Whole-cochlea proteome of neonatal, normal-hearing adult and noise-deafened adult BALB/c mice (rows 1–140 of 281)

Whole cochleae were taken from male BALB/c mice at three stages. Neonates were two to seven days old, before mice begin to hear at about two weeks. Adults were about one month old and either had normal hearing or had been deafened by prolonged broadband white noise at 130 dB SPL, with loss of brainstem auditory responses confirmed. The whole organ was homogenised, so the samples mix sensory epithelium, lateral wall, spiral ganglion, the surrounding capsule and whatever blood or marrow it holds.

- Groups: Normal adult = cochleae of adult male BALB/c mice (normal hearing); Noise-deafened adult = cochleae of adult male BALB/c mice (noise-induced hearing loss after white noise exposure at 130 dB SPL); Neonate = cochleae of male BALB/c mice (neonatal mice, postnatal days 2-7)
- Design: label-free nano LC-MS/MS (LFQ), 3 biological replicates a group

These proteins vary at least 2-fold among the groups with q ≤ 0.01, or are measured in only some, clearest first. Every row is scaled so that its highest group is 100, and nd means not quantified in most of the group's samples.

- Hyaluronan and proteoglycan link protein 1 (Hapln1)	Normal adult = <1, Noise-deafened adult = <1, Neonate = 100
- Matrilin-1 (Matn1)	Normal adult = <1, Noise-deafened adult = <1, Neonate = 100
- Matrilin-4 (Matn4)	Normal adult = <1, Noise-deafened adult = <1, Neonate = 100
- Cochlin (Coch)	Normal adult = 82, Noise-deafened adult = 100, Neonate = <1
- Glutamine synthetase (Glul)	Normal adult = 100, Noise-deafened adult = 90, Neonate = 1
- Protein S100-A9 (S100a9)	Normal adult = 100, Noise-deafened adult = 80, Neonate = 1
- Myelin protein P0 (Mpz)	Normal adult = 61, Noise-deafened adult = 100, Neonate = 1
- Apolipoprotein D (Apod)	Normal adult = 82, Noise-deafened adult = 100, Neonate = 2
- Nucleophosmin (Npm1)	Normal adult = 1, Noise-deafened adult = 1, Neonate = 100
- Ketimine reductase mu-crystallin (Crym)	Normal adult = 2, Noise-deafened adult = <1, Neonate = 100
- Protein S100-B (S100b)	Normal adult = 95, Noise-deafened adult = 100, Neonate = 3
- Solute carrier family 12 member 2 (Slc12a2)	Normal adult = 100, Noise-deafened adult = 85, Neonate = 2
- Myelin basic protein (Mbp)	Normal adult = 100, Noise-deafened adult = 97, Neonate = 3
- Coronin-1A (Coro1a)	Normal adult = 84, Noise-deafened adult = 100, Neonate = 6
- F-box only protein 2 (Fbxo2)	Normal adult = 100, Noise-deafened adult = 99, Neonate = 8
- Nascent polypeptide-associated complex subunit alpha, muscle-specific form (Naca)	Normal adult = 8, Noise-deafened adult = 6, Neonate = 100
- Aggrecan core protein (Acan)	Normal adult = 10, Noise-deafened adult = 11, Neonate = 100
- Serine/arginine-rich splicing factor 3 (Srsf3)	Normal adult = 6, Noise-deafened adult = 5, Neonate = 100
- Tubulin alpha-4A chain (Tuba4a)	Normal adult = 84, Noise-deafened adult = 100, Neonate = 9
- Protein S100-A8 (S100a8)	Normal adult = 100, Noise-deafened adult = 75, Neonate = 6
- Calretinin (Calb2)	Normal adult = 93, Noise-deafened adult = 100, Neonate = 6
- Beta-tectorin (Tectb)	Normal adult = 62, Noise-deafened adult = 100, Neonate = 5
- Otoraplin (Otor)	Normal adult = 13, Noise-deafened adult = 8, Neonate = 100
- Nidogen-2 (Nid2)	Normal adult = 6, Noise-deafened adult = 8, Neonate = 100
- Peptidyl-prolyl cis-trans isomerase C (Ppic)	Normal adult = 8, Noise-deafened adult = 8, Neonate = 100
- Carbonic anhydrase 2 (Ca2)	Normal adult = 87, Noise-deafened adult = 100, Neonate = 8
- Alpha-crystallin B chain (Cryab)	Normal adult = 80, Noise-deafened adult = 100, Neonate = 10
- Cysteine and glycine-rich protein 1 (Csrp1)	Normal adult = 98, Noise-deafened adult = 100, Neonate = 10
- Pregnancy zone protein (Pzp)	Normal adult = 76, Noise-deafened adult = 100, Neonate = 14
- Brain acid soluble protein 1 (Basp1)	Normal adult = 19, Noise-deafened adult = 14, Neonate = 100
- S-phase kinase-associated protein 1 (Skp1)	Normal adult = 73, Noise-deafened adult = 100, Neonate = 12
- Carbonic anhydrase 3 (Ca3)	Normal adult = 100, Noise-deafened adult = 95, Neonate = 11
- Peptidyl-prolyl cis-trans isomerase FKBP10 (Fkbp10)	Normal adult = 18, Noise-deafened adult = 11, Neonate = 100
- Glial fibrillary acidic protein (Gfap)	Normal adult = 83, Noise-deafened adult = 100, Neonate = 5
- Prolyl 4-hydroxylase subunit alpha-1 (P4ha1)	Normal adult = 9, Noise-deafened adult = 7, Neonate = 100
- Heat shock protein beta-1 (Hspb1)	Normal adult = 70, Noise-deafened adult = 100, Neonate = 11
- Serine/arginine-rich splicing factor 1 (Srsf1)	Normal adult = 5, Noise-deafened adult = 7, Neonate = 100
- Small ribosomal subunit protein uS11 (Rps14)	Normal adult = 8, Noise-deafened adult = 9, Neonate = 100
- Protein S100-A1 (S100a1)	Normal adult = 85, Noise-deafened adult = 100, Neonate = 8
- Lymphocyte-specific protein 1 (Lsp1)	Normal adult = 92, Noise-deafened adult = 100, Neonate = 12
- Cytoskeleton-associated protein 4 (Ckap4)	Normal adult = 16, Noise-deafened adult = 7, Neonate = 100
- Protein SET (Set)	Normal adult = 8, Noise-deafened adult = 9, Neonate = 100
- Annexin A5 (Anxa5)	Normal adult = 25, Noise-deafened adult = 13, Neonate = 100
- Protein NDRG1 (Ndrg1)	Normal adult = 100, Noise-deafened adult = 94, Neonate = 13
- Gamma-enolase (Eno2)	Normal adult = 100, Noise-deafened adult = 95, Neonate = 15
- Clusterin (Clu)	Normal adult = 73, Noise-deafened adult = 100, Neonate = 16
- Histone H1.1 (H1-1)	Normal adult = 12, Noise-deafened adult = 14, Neonate = 100
- UDP-glucose 6-dehydrogenase (Ugdh)	Normal adult = 8, Noise-deafened adult = 10, Neonate = 100
- THO complex subunit 4 (Alyref)	Normal adult = 21, Noise-deafened adult = 15, Neonate = 100
- Growth arrest-specific protein 2 (Gas2)	Normal adult = 100, Noise-deafened adult = 95, Neonate = 16
- Biglycan (Bgn)	Normal adult = 17, Noise-deafened adult = 19, Neonate = 100
- Acidic leucine-rich nuclear phosphoprotein 32 family member A (Anp32a)	Normal adult = 10, Noise-deafened adult = 11, Neonate = 100
- Creatine kinase B-type (Ckb)	Normal adult = 100, Noise-deafened adult = 99, Neonate = 19
- Carboxylesterase 1C (Ces1c)	Normal adult = 75, Noise-deafened adult = 100, Neonate = 15
- Serine protease inhibitor A3K (Serpina3k)	Normal adult = 80, Noise-deafened adult = 100, Neonate = 20
- Glutathione S-transferase Mu 2 (Gstm2)	Normal adult = 100, Noise-deafened adult = 89, Neonate = 13
- Fatty acid-binding protein, brain (Fabp7)	Normal adult = 7, Noise-deafened adult = 18, Neonate = 100
- Prostaglandin-H2 D-isomerase (Ptgds)	Normal adult = 86, Noise-deafened adult = 100, Neonate = 9
- Aspartate aminotransferase, cytoplasmic (Got1)	Normal adult = 100, Noise-deafened adult = 93, Neonate = 19
- RNA binding motif protein, X-linked-like-1 (Rbmxl1)	Normal adult = 16, Noise-deafened adult = 17, Neonate = 100
- Apolipoprotein A-IV (Apoa4)	Normal adult = 22, Noise-deafened adult = 25, Neonate = 100
- Alpha-actinin-1 (Actn1)	Normal adult = 100, Noise-deafened adult = 85, Neonate = 20
- Histone H1.5 (H1-5)	Normal adult = 10, Noise-deafened adult = 11, Neonate = 100
- Neurofilament heavy polypeptide (Nefh)	Normal adult = 100, Noise-deafened adult = 94, Neonate = 13
- Prostaglandin E synthase 3 (Ptges3)	Normal adult = nd, Noise-deafened adult = 10, Neonate = 100
- Myristoylated alanine-rich C-kinase substrate (Marcks)	Normal adult = 15, Noise-deafened adult = 11, Neonate = 100
- Reticulocalbin-1 (Rcn1)	Normal adult = 13, Noise-deafened adult = 19, Neonate = 100
- Alpha-1-antitrypsin 1-3 (Serpina1c)	Normal adult = 42, Noise-deafened adult = 100, Neonate = 15
- Leukotriene A-4 hydrolase (Lta4h)	Normal adult = 85, Noise-deafened adult = 100, Neonate = 22
- L-lactate dehydrogenase B chain (Ldhb)	Normal adult = 100, Noise-deafened adult = 96, Neonate = 20
- Small ribosomal subunit protein uS12 (Rps23)	Normal adult = 14, Noise-deafened adult = nd, Neonate = 100
- Acidic leucine-rich nuclear phosphoprotein 32 family member B (Anp32b)	Normal adult = 10, Noise-deafened adult = nd, Neonate = 100
- RNA-binding protein 3 (Rbm3)	Normal adult = 20, Noise-deafened adult = 20, Neonate = 100
- Glucose-6-phosphate isomerase (Gpi)	Normal adult = 100, Noise-deafened adult = 100, Neonate = 21
- Glucose-6-phosphate 1-dehydrogenase X (G6pdx)	Normal adult = 88, Noise-deafened adult = 100, Neonate = 19
- Ubiquitin-associated protein 2-like (Ubap2l)	Normal adult = 16, Noise-deafened adult = 14, Neonate = 100
- Small ribosomal subunit protein eS8 (Rps8)	Normal adult = 16, Noise-deafened adult = 15, Neonate = 100
- LIM zinc-binding domain-containing Nebulette (Nebl)	Normal adult = 100, Noise-deafened adult = 74, Neonate = 16
- Rho GDP-dissociation inhibitor 2 (Arhgdib)	Normal adult = 84, Noise-deafened adult = 100, Neonate = 19
- Collagen alpha-1(XII) chain (Col12a1)	Normal adult = 17, Noise-deafened adult = 14, Neonate = 100
- Hemoglobin subunit beta-2 (Hbb-b2)	Normal adult = 74, Noise-deafened adult = 100, Neonate = 23
- Small ribosomal subunit protein eS19 (Rps19)	Normal adult = 17, Noise-deafened adult = 20, Neonate = 100
- Periaxin (Prx)	Normal adult = 100, Noise-deafened adult = 82, Neonate = 14
- Ras GTPase-activating-like protein IQGAP2 (Iqgap2)	Normal adult = 100, Noise-deafened adult = 75, Neonate = 17
- Pyridoxal kinase (Pdxk)	Normal adult = 94, Noise-deafened adult = 100, Neonate = 23
- Transmembrane protein 263 (Tmem263)	Normal adult = 15, Noise-deafened adult = nd, Neonate = 100
- Sorbitol dehydrogenase (Sord)	Normal adult = 92, Noise-deafened adult = 100, Neonate = 21
- Flavin reductase (NADPH) (Blvrb)	Normal adult = 77, Noise-deafened adult = 100, Neonate = 26
- Cold-inducible RNA-binding protein (Cirbp)	Normal adult = 14, Noise-deafened adult = 20, Neonate = 100
- Y-box-binding protein 1 (Ybx1)	Normal adult = 16, Noise-deafened adult = 17, Neonate = 100
- Heterogeneous nuclear ribonucleoproteins C1/C2 (Hnrnpc)	Normal adult = 29, Noise-deafened adult = 28, Neonate = 100
- Acidic leucine-rich nuclear phosphoprotein 32 family member E (Anp32e)	Normal adult = 15, Noise-deafened adult = 17, Neonate = 100
- Scinderin (Scin)	Normal adult = nd, Noise-deafened adult = 16, Neonate = 100
- Putative protein-lysine deacylase ABHD14B (Abhd14b)	Normal adult = 100, Noise-deafened adult = 75, Neonate = 20
- Small ribosomal subunit protein uS15 (Rps13)	Normal adult = 17, Noise-deafened adult = 16, Neonate = 100
- Chromobox protein homolog 1 (Cbx1)	Normal adult = 23, Noise-deafened adult = 18, Neonate = 100
- Reticulocalbin-3 (Rcn3)	Normal adult = 21, Noise-deafened adult = 20, Neonate = 100
- Basement membrane-specific heparan sulfate proteoglycan core protein (Hspg2)	Normal adult = 28, Noise-deafened adult = 26, Neonate = 100
- Glutathione S-transferase A4 (Gsta4)	Normal adult = 83, Noise-deafened adult = 100, Neonate = 23
- U1 small nuclear ribonucleoprotein 70 kDa (Snrnp70)	Normal adult = nd, Noise-deafened adult = 13, Neonate = 100
- Glutathione S-transferase Mu 1 (Gstm1)	Normal adult = 95, Noise-deafened adult = 100, Neonate = 22
- Fatty acid-binding protein, adipocyte (Fabp4)	Normal adult = 83, Noise-deafened adult = 100, Neonate = 20
- Ras GTPase-activating protein-binding protein 1 (G3bp1)	Normal adult = 21, Noise-deafened adult = 27, Neonate = 100
- Adenylyl cyclase-associated protein 1 (Cap1)	Normal adult = 87, Noise-deafened adult = 100, Neonate = 23
- SAP domain-containing ribonucleoprotein (Sarnp)	Normal adult = 25, Noise-deafened adult = 38, Neonate = 100
- Alpha-2-HS-glycoprotein (Ahsg)	Normal adult = 88, Noise-deafened adult = 100, Neonate = 26
- Spermidine synthase (Srm)	Normal adult = 28, Noise-deafened adult = 18, Neonate = 100
- Synaptic vesicle membrane protein VAT-1 homolog (Vat1)	Normal adult = 100, Noise-deafened adult = 86, Neonate = 21
- Fibromodulin (Fmod)	Normal adult = 19, Noise-deafened adult = 15, Neonate = 100
- Hemoglobin subunit alpha (Hba)	Normal adult = 82, Noise-deafened adult = 100, Neonate = 28
- Prohibitin-2 (Phb2)	Normal adult = 22, Noise-deafened adult = 26, Neonate = 100
- Adenylate kinase isoenzyme 1 (Ak1)	Normal adult = 90, Noise-deafened adult = 100, Neonate = 25
- Legumain (Lgmn)	Normal adult = 27, Noise-deafened adult = 21, Neonate = 100
- Small nuclear ribonucleoprotein-associated protein B (Snrpb/Snrpn)	Normal adult = 24, Noise-deafened adult = 23, Neonate = 100
- RNA-binding protein FUS (Fus)	Normal adult = 24, Noise-deafened adult = 24, Neonate = 100
- Glucosidase 2 subunit beta (Prkcsh)	Normal adult = 27, Noise-deafened adult = 28, Neonate = 100
- Plastin-2 (Lcp1)	Normal adult = 78, Noise-deafened adult = 100, Neonate = 23
- Small ribosomal subunit protein uS13 (Rps18)	Normal adult = 20, Noise-deafened adult = 25, Neonate = 100
- Mitogen-activated protein kinase 1 (Mapk1)	Normal adult = 100, Noise-deafened adult = 64, Neonate = 22
- 6-phosphogluconate dehydrogenase, decarboxylating (Pgd)	Normal adult = 100, Noise-deafened adult = 87, Neonate = 27
- Aspartate aminotransferase, mitochondrial (Got2)	Normal adult = 100, Noise-deafened adult = 80, Neonate = 21
- Nucleobindin-1 (Nucb1)	Normal adult = 31, Noise-deafened adult = 36, Neonate = 100
- Cysteine sulfinic acid decarboxylase (Csad)	Normal adult = 100, Noise-deafened adult = 86, Neonate = 20
- Small nuclear ribonucleoprotein Sm D3 (Snrpd3)	Normal adult = 39, Noise-deafened adult = 22, Neonate = 100
- Protein PRRC1 (Prrc1)	Normal adult = 28, Noise-deafened adult = 38, Neonate = 100
- Peptidyl-prolyl cis-trans isomerase B (Ppib)	Normal adult = 25, Noise-deafened adult = 25, Neonate = 100
- Fumarylacetoacetase (Fah)	Normal adult = 100, Noise-deafened adult = 91, Neonate = 23
- 2-iminobutanoate/2-iminopropanoate deaminase (Rida)	Normal adult = 100, Noise-deafened adult = 52, Neonate = 21
- RNA-binding protein EWS (Ewsr1)	Normal adult = 27, Noise-deafened adult = 34, Neonate = 100
- Small ribosomal subunit protein eS4 (Rps4x)	Normal adult = 28, Noise-deafened adult = 19, Neonate = 100
- Tenascin (Tnc)	Normal adult = nd, Noise-deafened adult = 23, Neonate = 100
- Hemoglobin subunit beta-1 (Hbb-b1)	Normal adult = 66, Noise-deafened adult = 100, Neonate = 28
- Alpha-actinin-4 (Actn4)	Normal adult = 85, Noise-deafened adult = 100, Neonate = 31
- Vinculin (Vcl)	Normal adult = 100, Noise-deafened adult = 95, Neonate = 32
- Hsc70-interacting protein (St13)	Normal adult = 32, Noise-deafened adult = 31, Neonate = 100
- Histone H1.4 (H1-4)	Normal adult = 23, Noise-deafened adult = 24, Neonate = 100
- Fibronectin (Fn1)	Normal adult = 29, Noise-deafened adult = 30, Neonate = 100
- Large ribosomal subunit protein uL6 (Rpl9)	Normal adult = 28, Noise-deafened adult = 24, Neonate = 100
- Annexin A6 (Anxa6)	Normal adult = 39, Noise-deafened adult = 22, Neonate = 100
- Transcription factor BTF3 (Btf3)	Normal adult = 23, Noise-deafened adult = 27, Neonate = 100

Cartilage matrix proteins (aggrecan, hyaluronan link protein 1, matrilins 1 and 4) and otoraplin peak in neonates, in line with an otic capsule that has not yet ossified, while ribosomal and histone proteins are also higher at that age. Adult cochleae, deafened or not, carry much more cochlin, the myelin proteins P0 and myelin basic protein, and the Na-K-Cl cotransporter Slc12a2, reflecting postnatal myelination and maturation of the lateral wall. The neutrophil proteins S100-A8 and S100-A9 are high only in adults, most likely from marrow in the bony capsule rather than from inflammation, and the two adult groups differ far less from each other than either does from neonates.